# Plasma proteins across diet and exercise groups in male C57BL/6J mice

Male C57BL/6J mice had free access to either chow or a 45%-fat diet. Each diet group was either kept sedentary or given treadmill exercise three times a week, as endurance running or as high-intensity interval training. The study tested two schedules, exercise started alongside the diet or added after 10 weeks on it; this page shows one of these cohorts. Whole undepleted plasma was analysed by label-free data-independent acquisition mass spectrometry.

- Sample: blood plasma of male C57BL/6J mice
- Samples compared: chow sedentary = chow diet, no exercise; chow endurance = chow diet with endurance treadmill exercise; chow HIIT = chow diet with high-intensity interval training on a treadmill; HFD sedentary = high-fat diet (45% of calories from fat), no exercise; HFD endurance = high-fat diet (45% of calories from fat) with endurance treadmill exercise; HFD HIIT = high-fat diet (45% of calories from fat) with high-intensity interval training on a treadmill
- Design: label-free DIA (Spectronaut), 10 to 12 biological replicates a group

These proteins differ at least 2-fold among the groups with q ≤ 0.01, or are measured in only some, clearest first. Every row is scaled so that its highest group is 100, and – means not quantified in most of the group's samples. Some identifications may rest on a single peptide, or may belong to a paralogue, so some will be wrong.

gene	chow sedentary	chow endurance	chow HIIT	HFD sedentary	HFD endurance	HFD HIIT
Serpina1e	81	86	100	9	15	21
Serpina7	21	13	15	100	60	39
Lifr	75	96	100	22	33	36
Cfd	88	100	92	23	33	38
C8b	81	100	94	25	34	41
C8g	87	100	91	28	38	44
Apoc2	37	33	35	100	99	85
Aldob	–	11	–	100	56	19
Apcs	100	78	76	32	11	20
Apoe	39	37	43	100	88	73
Spp2	46	40	39	100	93	81
Egfr	89	100	93	37	55	58
Serpina3k	91	97	100	48	58	64
Serpina3m	85	100	98	45	57	62
H2-Q10	51	53	48	82	100	73
Psma6	40	35	48	100	61	56
Sod3	49	51	55	96	100	99
Apon	46	37	45	100	84	79
Cp	48	51	52	100	81	75
Mup2	65	100	89	27	45	49
Igha	91	77	100	51	44	32
Psma2	30	36	42	100	46	38
Hp	25	22	28	100	63	56
Serpina3g	100	89	72	47	47	60
Ighv6-3	49	51	38	100	82	82
Mup14	86	99	100	–	51	42
Igkv5-39	41	41	48	71	100	97
Apob	66	50	65	100	64	58
Hspa1a/Hspa1b/Hspa1l/…	48	72	57	100	73	72

The high-fat diet raises thyroxine-binding globulin, apolipoproteins C-II, E and N, aldolase B, haptoglobin and ceruloplasmin. It lowers alpha-1-antitrypsin 1-5, adipsin, soluble LIF receptor, the C8 complement chains, serum amyloid P and several Serpina3 inhibitors. Exercise on the high-fat diet brings thyroxine-binding globulin and aldolase B partly back down, but alpha-1-antitrypsin 1-5 stays low. Aldolase B was not detected in two of the chow groups.